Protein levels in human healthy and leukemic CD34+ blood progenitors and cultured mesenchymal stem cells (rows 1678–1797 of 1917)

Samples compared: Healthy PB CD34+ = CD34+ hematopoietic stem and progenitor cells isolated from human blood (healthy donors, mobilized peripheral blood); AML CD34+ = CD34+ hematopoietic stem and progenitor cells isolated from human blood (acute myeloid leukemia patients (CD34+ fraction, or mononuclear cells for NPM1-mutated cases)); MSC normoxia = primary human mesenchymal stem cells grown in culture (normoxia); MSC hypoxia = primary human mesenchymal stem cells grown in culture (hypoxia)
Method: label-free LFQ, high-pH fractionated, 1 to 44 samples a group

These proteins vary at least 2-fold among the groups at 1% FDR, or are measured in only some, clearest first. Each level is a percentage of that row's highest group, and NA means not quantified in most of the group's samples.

PHLDB2 (Pleckstrin homology-like domain family B member 2): Healthy PB CD34+ = NA, AML CD34+ = NA, MSC normoxia = 37, MSC hypoxia = 100; FAM32A (Protein FAM32A): Healthy PB CD34+ = 67, AML CD34+ = 100, MSC normoxia = 34, MSC hypoxia = 42; ZSWIM8 (Zinc finger SWIM domain-containing protein 8): Healthy PB CD34+ = 46, AML CD34+ = 39, MSC normoxia = 100, MSC hypoxia = 100; CAPRIN1 (Caprin-1): Healthy PB CD34+ = 39, AML CD34+ = 44, MSC normoxia = 100, MSC hypoxia = 70; RNF2 (E3 ubiquitin-protein ligase RING2): Healthy PB CD34+ = 81, AML CD34+ = 100, MSC normoxia = 39, MSC hypoxia = 57; SET (Protein SET): Healthy PB CD34+ = 74, AML CD34+ = 100, MSC normoxia = 44, MSC hypoxia = 50; ATRN (Attractin): Healthy PB CD34+ = NA, AML CD34+ = 37, MSC normoxia = 63, MSC hypoxia = 100; ZC3H8 (Zinc finger CCCH domain-containing protein 8): Healthy PB CD34+ = 35, AML CD34+ = 100, MSC normoxia = 65, MSC hypoxia = 59; EIF3I (Eukaryotic translation initiation factor 3 subunit I): Healthy PB CD34+ = 47, AML CD34+ = 52, MSC normoxia = 100, MSC hypoxia = 86; ZW10 (Centromere/kinetochore protein zw10 homolog): Healthy PB CD34+ = 47, AML CD34+ = 44, MSC normoxia = 94, MSC hypoxia = 100; AKT1 (RAC-alpha serine/threonine-protein kinase): Healthy PB CD34+ = 40, AML CD34+ = 41, MSC normoxia = 83, MSC hypoxia = 100; MIF (Macrophage migration inhibitory factor): Healthy PB CD34+ = 42, AML CD34+ = 34, MSC normoxia = 44, MSC hypoxia = 100; ZFYVE1 (Zinc finger FYVE domain-containing protein 1): Healthy PB CD34+ = 37, AML CD34+ = 55, MSC normoxia = 85, MSC hypoxia = 100; GATAD2B (Transcriptional repressor p66-beta): Healthy PB CD34+ = 86, AML CD34+ = 100, MSC normoxia = 46, MSC hypoxia = 53; DBR1 (Lariat debranching enzyme): Healthy PB CD34+ = 82, AML CD34+ = 100, MSC normoxia = 40, MSC hypoxia = 60; FPGT (Fucose-1-phosphate guanylyltransferase): Healthy PB CD34+ = 100, AML CD34+ = 38, MSC normoxia = 70, MSC hypoxia = 52; RAB23 (Ras-related protein Rab-23): Healthy PB CD34+ = NA, AML CD34+ = NA, MSC normoxia = 100, MSC hypoxia = 50; OSGEP (tRNA N6-adenosine threonylcarbamoyltransferase): Healthy PB CD34+ = 85, AML CD34+ = 100, MSC normoxia = 48, MSC hypoxia = 47; PPP2R5C (Serine/threonine-protein phosphatase 2A 56 kDa regulatory subunit gamma isoform): Healthy PB CD34+ = 100, AML CD34+ = 41, MSC normoxia = 86, MSC hypoxia = 96; SLX4IP (Protein SLX4IP): Healthy PB CD34+ = 38, AML CD34+ = 100, MSC normoxia = NA, MSC hypoxia = NA.
NCOA2 (Nuclear receptor coactivator 2): Healthy PB CD34+ = 88, AML CD34+ = 100, MSC normoxia = 37, MSC hypoxia = 43; RPL5 (Large ribosomal subunit protein uL18): Healthy PB CD34+ = 44, AML CD34+ = 40, MSC normoxia = 100, MSC hypoxia = 63; CHD8 (Chromodomain-helicase-DNA-binding protein 8): Healthy PB CD34+ = 85, AML CD34+ = 100, MSC normoxia = 48, MSC hypoxia = 64; CENPB (Major centromere autoantigen B): Healthy PB CD34+ = 71, AML CD34+ = 100, MSC normoxia = 44, MSC hypoxia = 67; SART3 (Spliceosome associated factor 3, U4/U6 recycling protein): Healthy PB CD34+ = 100, AML CD34+ = 95, MSC normoxia = 48, MSC hypoxia = 44; TTC21B (Tetratricopeptide repeat protein 21B): Healthy PB CD34+ = 100, AML CD34+ = 34, MSC normoxia = 80, MSC hypoxia = 96; RPL23A (Large ribosomal subunit protein uL23): Healthy PB CD34+ = 43, AML CD34+ = 42, MSC normoxia = 80, MSC hypoxia = 100; SPEN (Msx2-interacting protein): Healthy PB CD34+ = 78, AML CD34+ = 100, MSC normoxia = 50, MSC hypoxia = 63; LARP1 (La-related protein 1): Healthy PB CD34+ = 49, AML CD34+ = 44, MSC normoxia = 92, MSC hypoxia = 100; THOC1 (THO complex subunit 1): Healthy PB CD34+ = 85, AML CD34+ = 100, MSC normoxia = 41, MSC hypoxia = 55; NAPG (Gamma-soluble NSF attachment protein): Healthy PB CD34+ = 34, AML CD34+ = 40, MSC normoxia = 100, MSC hypoxia = 72; CRAT (Carnitine O-acetyltransferase): Healthy PB CD34+ = 100, AML CD34+ = 64, MSC normoxia = 52, MSC hypoxia = 39; PWP1 (Periodic tryptophan protein 1 homolog): Healthy PB CD34+ = 39, AML CD34+ = 57, MSC normoxia = 100, MSC hypoxia = 89; SAFB2 (Scaffold attachment factor B2): Healthy PB CD34+ = 91, AML CD34+ = 100, MSC normoxia = 48, MSC hypoxia = 69; ANAPC4 (Anaphase-promoting complex subunit 4): Healthy PB CD34+ = 100, AML CD34+ = 44, MSC normoxia = 40, MSC hypoxia = 45; WDR5 (WD repeat-containing protein 5): Healthy PB CD34+ = 90, AML CD34+ = 100, MSC normoxia = 61, MSC hypoxia = 44; UBAP1 (Ubiquitin-associated protein 1): Healthy PB CD34+ = 54, AML CD34+ = 34, MSC normoxia = 82, MSC hypoxia = 100; IDE (Insulin-degrading enzyme): Healthy PB CD34+ = 49, AML CD34+ = 37, MSC normoxia = 100, MSC hypoxia = 65; STK24 (Serine/threonine-protein kinase 24): Healthy PB CD34+ = 54, AML CD34+ = 35, MSC normoxia = 97, MSC hypoxia = 100; ARIH1 (E3 ubiquitin-protein ligase ARIH1): Healthy PB CD34+ = 44, AML CD34+ = 44, MSC normoxia = 100, MSC hypoxia = 92.
WDR82 (WD repeat-containing protein 82): Healthy PB CD34+ = 95, AML CD34+ = 100, MSC normoxia = 39, MSC hypoxia = 74; MCRIP1 (Mapk-regulated corepressor-interacting protein 1): Healthy PB CD34+ = 49, AML CD34+ = 38, MSC normoxia = 79, MSC hypoxia = 100; RICTOR (Rapamycin-insensitive companion of mTOR): Healthy PB CD34+ = 55, AML CD34+ = 39, MSC normoxia = 100, MSC hypoxia = 74; AP1B1 (AP-1 complex subunit beta-1): Healthy PB CD34+ = 64, AML CD34+ = 46, MSC normoxia = 99, MSC hypoxia = 100; ATL2 (Atlastin-2): Healthy PB CD34+ = 37, AML CD34+ = 56, MSC normoxia = 100, MSC hypoxia = 87; CNST (Consortin): Healthy PB CD34+ = 43, AML CD34+ = 100, MSC normoxia = 53, MSC hypoxia = 54; SNU13 (NHP2-like protein 1): Healthy PB CD34+ = 100, AML CD34+ = 95, MSC normoxia = 37, MSC hypoxia = 52; THOC2 (THO complex subunit 2): Healthy PB CD34+ = 96, AML CD34+ = 100, MSC normoxia = 43, MSC hypoxia = 45; FAM50A (Protein FAM50A): Healthy PB CD34+ = 56, AML CD34+ = 38, MSC normoxia = 100, MSC hypoxia = 65; ACLY (ATP-citrate synthase): Healthy PB CD34+ = 43, AML CD34+ = 42, MSC normoxia = 100, MSC hypoxia = 97; ZMYM4 (Zinc finger MYM-type protein 4): Healthy PB CD34+ = 100, AML CD34+ = 99, MSC normoxia = 44, MSC hypoxia = 48; SMNDC1 (Survival of motor neuron-related-splicing factor 30): Healthy PB CD34+ = 95, AML CD34+ = 100, MSC normoxia = 38, MSC hypoxia = 50; SUPT16H (FACT complex subunit SPT16): Healthy PB CD34+ = 97, AML CD34+ = 100, MSC normoxia = 46, MSC hypoxia = 58; PSMD6 (26S proteasome non-ATPase regulatory subunit 6): Healthy PB CD34+ = 47, AML CD34+ = 45, MSC normoxia = 100, MSC hypoxia = 87; SSBP1 (Single-stranded DNA-binding protein, mitochondrial): Healthy PB CD34+ = 47, AML CD34+ = 100, MSC normoxia = 97, MSC hypoxia = 36; SNRPA1 (U2 small nuclear ribonucleoprotein A'): Healthy PB CD34+ = 87, AML CD34+ = 100, MSC normoxia = 52, MSC hypoxia = 42; AP1G1 (AP-1 complex subunit gamma-1): Healthy PB CD34+ = 46, AML CD34+ = 37, MSC normoxia = 73, MSC hypoxia = 100; COPS2 (COP9 signalosome complex subunit 2): Healthy PB CD34+ = 57, AML CD34+ = 50, MSC normoxia = 100, MSC hypoxia = 84; PKN1 (Serine/threonine-protein kinase N1): Healthy PB CD34+ = 97, AML CD34+ = 100, MSC normoxia = 55, MSC hypoxia = 43; TPI1 (Triosephosphate isomerase): Healthy PB CD34+ = 41, AML CD34+ = 46, MSC normoxia = 66, MSC hypoxia = 100.
TRIM56 (E3 ubiquitin-protein ligase TRIM56): Healthy PB CD34+ = 53, AML CD34+ = 49, MSC normoxia = 93, MSC hypoxia = 100; ATP5F1E/ATP5F1EP2 (ATP synthase F(1) complex subunit epsilon, mitochondrial): Healthy PB CD34+ = 37, AML CD34+ = 100, MSC normoxia = 65, MSC hypoxia = 49; AKAP17A (A-kinase anchor protein 17A): Healthy PB CD34+ = 74, AML CD34+ = 100, MSC normoxia = 36, MSC hypoxia = 41; RPL37A (Large ribosomal subunit protein eL43): Healthy PB CD34+ = 38, AML CD34+ = 42, MSC normoxia = 100, MSC hypoxia = 93; DDX24 (ATP-dependent RNA helicase DDX24): Healthy PB CD34+ = 49, AML CD34+ = 100, MSC normoxia = 82, MSC hypoxia = 73; RBX1 (E3 ubiquitin-protein ligase RBX1): Healthy PB CD34+ = 39, AML CD34+ = 43, MSC normoxia = 100, MSC hypoxia = 97; ANP32E (Acidic leucine-rich nuclear phosphoprotein 32 family member E): Healthy PB CD34+ = 100, AML CD34+ = 82, MSC normoxia = 37, MSC hypoxia = 45; MPG (DNA-3-methyladenine glycosylase): Healthy PB CD34+ = 63, AML CD34+ = 100, MSC normoxia = 44, MSC hypoxia = 41; MEPCE (7SK snRNA methylphosphate capping enzyme): Healthy PB CD34+ = 76, AML CD34+ = 100, MSC normoxia = 59, MSC hypoxia = 36; TSC2 (Tuberin): Healthy PB CD34+ = 50, AML CD34+ = 46, MSC normoxia = 100, MSC hypoxia = 95; FAF2 (FAS-associated factor 2): Healthy PB CD34+ = 50, AML CD34+ = 40, MSC normoxia = 100, MSC hypoxia = 85; POLR3B (DNA-directed RNA polymerase III subunit RPC2): Healthy PB CD34+ = 66, AML CD34+ = 100, MSC normoxia = 41, MSC hypoxia = 39; PFDN5 (Prefoldin subunit 5): Healthy PB CD34+ = 52, AML CD34+ = 45, MSC normoxia = 93, MSC hypoxia = 100; G3BP2 (Ras GTPase-activating protein-binding protein 2): Healthy PB CD34+ = 40, AML CD34+ = 43, MSC normoxia = 100, MSC hypoxia = 76; LPIN2 (Phosphatidate phosphatase LPIN2): Healthy PB CD34+ = NA, AML CD34+ = NA, MSC normoxia = 38, MSC hypoxia = 100; UBXN1 (UBX domain-containing protein 1): Healthy PB CD34+ = 55, AML CD34+ = 49, MSC normoxia = 87, MSC hypoxia = 100; LRCH4 (Leucine-rich repeat and calponin homology domain-containing protein 4): Healthy PB CD34+ = 68, AML CD34+ = 100, MSC normoxia = 42, MSC hypoxia = 41; SMG1 (Serine/threonine-protein kinase SMG1): Healthy PB CD34+ = 67, AML CD34+ = 44, MSC normoxia = 100, MSC hypoxia = 82; ATAD3A (ATPase family AAA domain-containing protein 3A): Healthy PB CD34+ = 80, AML CD34+ = 100, MSC normoxia = 56, MSC hypoxia = 44; XIAP (E3 ubiquitin-protein ligase XIAP): Healthy PB CD34+ = 42, AML CD34+ = 39, MSC normoxia = 100, MSC hypoxia = 73.
METTL3 (N(6)-adenosine-methyltransferase catalytic subunit METTL3): Healthy PB CD34+ = 92, AML CD34+ = 100, MSC normoxia = 42, MSC hypoxia = 54; MPLKIP (M-phase-specific PLK1-interacting protein): Healthy PB CD34+ = 55, AML CD34+ = 100, MSC normoxia = 37, MSC hypoxia = 63; THOC6 (THO complex subunit 6): Healthy PB CD34+ = 94, AML CD34+ = 100, MSC normoxia = 41, MSC hypoxia = 55; XPOT (Exportin-T): Healthy PB CD34+ = 69, AML CD34+ = 41, MSC normoxia = 100, MSC hypoxia = 81; BRD7 (Bromodomain-containing protein 7): Healthy PB CD34+ = 76, AML CD34+ = 100, MSC normoxia = 45, MSC hypoxia = 65; ZPR1 (Zinc finger protein ZPR1): Healthy PB CD34+ = 43, AML CD34+ = 50, MSC normoxia = 100, MSC hypoxia = 96; GTF2E1 (General transcription factor IIE subunit 1): Healthy PB CD34+ = 57, AML CD34+ = 98, MSC normoxia = 100, MSC hypoxia = 41; LETM1 (Mitochondrial proton/calcium exchanger protein): Healthy PB CD34+ = 77, AML CD34+ = 100, MSC normoxia = 53, MSC hypoxia = 41; EIF2B2 (Translation initiation factor eIF2B subunit beta): Healthy PB CD34+ = 50, AML CD34+ = 44, MSC normoxia = 100, MSC hypoxia = 85; MYG1 (MYG1 exonuclease): Healthy PB CD34+ = 38, AML CD34+ = 44, MSC normoxia = 82, MSC hypoxia = 100; LSM6 (U6 snRNA-associated Sm-like protein LSm6): Healthy PB CD34+ = 93, AML CD34+ = 100, MSC normoxia = 54, MSC hypoxia = 42; STX5 (Syntaxin-5): Healthy PB CD34+ = 48, AML CD34+ = 50, MSC normoxia = 100, MSC hypoxia = 84; BCAS2 (Pre-mRNA-splicing factor SPF27): Healthy PB CD34+ = 73, AML CD34+ = 100, MSC normoxia = 48, MSC hypoxia = 61; EMC1 (ER membrane protein complex subunit 1): Healthy PB CD34+ = 38, AML CD34+ = 47, MSC normoxia = 100, MSC hypoxia = 96; MAPK1 (Mitogen-activated protein kinase 1): Healthy PB CD34+ = 58, AML CD34+ = 47, MSC normoxia = 94, MSC hypoxia = 100; CAPZA2 (F-actin-capping protein subunit alpha-2): Healthy PB CD34+ = 81, AML CD34+ = 49, MSC normoxia = 75, MSC hypoxia = 100; MRE11 (Double-strand break repair protein MRE11): Healthy PB CD34+ = 94, AML CD34+ = 100, MSC normoxia = 42, MSC hypoxia = 41; VPS28 (Vacuolar protein sorting-associated protein 28 homolog): Healthy PB CD34+ = 44, AML CD34+ = 47, MSC normoxia = 80, MSC hypoxia = 100; AIFM1 (Apoptosis-inducing factor 1, mitochondrial): Healthy PB CD34+ = 79, AML CD34+ = 100, MSC normoxia = 64, MSC hypoxia = 39; MIX23 (Protein MIX23): Healthy PB CD34+ = 84, AML CD34+ = 100, MSC normoxia = 44, MSC hypoxia = 60.
LARP6 (La-related protein 6): Healthy PB CD34+ = NA, AML CD34+ = NA, MSC normoxia = 100, MSC hypoxia = 44; SLC25A6 (ADP/ATP translocase 3): Healthy PB CD34+ = 67, AML CD34+ = 100, MSC normoxia = 66, MSC hypoxia = 45; SAP30BP (SAP30-binding protein): Healthy PB CD34+ = 100, AML CD34+ = 92, MSC normoxia = 46, MSC hypoxia = 39; GIGYF2 (GRB10-interacting GYF protein 2): Healthy PB CD34+ = 43, AML CD34+ = 43, MSC normoxia = 91, MSC hypoxia = 100; PRR12 (Proline-rich protein 12): Healthy PB CD34+ = 86, AML CD34+ = 100, MSC normoxia = 45, MSC hypoxia = 61; PABPC4 (Polyadenylate-binding protein 4): Healthy PB CD34+ = 42, AML CD34+ = 43, MSC normoxia = 97, MSC hypoxia = 100; OGDH (2-oxoglutarate dehydrogenase complex component E1): Healthy PB CD34+ = 100, AML CD34+ = 79, MSC normoxia = 38, MSC hypoxia = 39; NDUFA8 (NADH dehydrogenase [ubiquinone] 1 alpha subcomplex subunit 8): Healthy PB CD34+ = 75, AML CD34+ = 100, MSC normoxia = 74, MSC hypoxia = 41; RPS17 (Small ribosomal subunit protein eS17): Healthy PB CD34+ = 43, AML CD34+ = 43, MSC normoxia = 100, MSC hypoxia = 79; SLC25A46 (Mitochondrial outer membrane protein SLC25A46): Healthy PB CD34+ = 55, AML CD34+ = 100, MSC normoxia = 43, MSC hypoxia = 40; KHDC4 (KH homology domain-containing protein 4): Healthy PB CD34+ = 91, AML CD34+ = 100, MSC normoxia = 41, MSC hypoxia = 55; MEF2D (Myocyte-specific enhancer factor 2D): Healthy PB CD34+ = 46, AML CD34+ = 100, MSC normoxia = 59, MSC hypoxia = 52; CTDP1 (RNA polymerase II subunit A C-terminal domain phosphatase): Healthy PB CD34+ = 87, AML CD34+ = 100, MSC normoxia = 43, MSC hypoxia = 50; NRDC (Nardilysin): Healthy PB CD34+ = 57, AML CD34+ = 40, MSC normoxia = 100, MSC hypoxia = 60; EXOC7 (Exocyst complex component 7): Healthy PB CD34+ = 56, AML CD34+ = 47, MSC normoxia = 79, MSC hypoxia = 100; RPS6 (Small ribosomal subunit protein eS6): Healthy PB CD34+ = 51, AML CD34+ = 44, MSC normoxia = 83, MSC hypoxia = 100; DHX37 (Probable ATP-dependent RNA helicase DHX37): Healthy PB CD34+ = 71, AML CD34+ = 100, MSC normoxia = 78, MSC hypoxia = 44; TAF9 (Transcription initiation factor TFIID subunit 9): Healthy PB CD34+ = 78, AML CD34+ = 100, MSC normoxia = 40, MSC hypoxia = 64; G3BP1 (Ras GTPase-activating protein-binding protein 1): Healthy PB CD34+ = 45, AML CD34+ = 44, MSC normoxia = 100, MSC hypoxia = 78; TRMT2A (tRNA (uracil-5-)-methyltransferase homolog A): Healthy PB CD34+ = 80, AML CD34+ = 100, MSC normoxia = 60, MSC hypoxia = 41.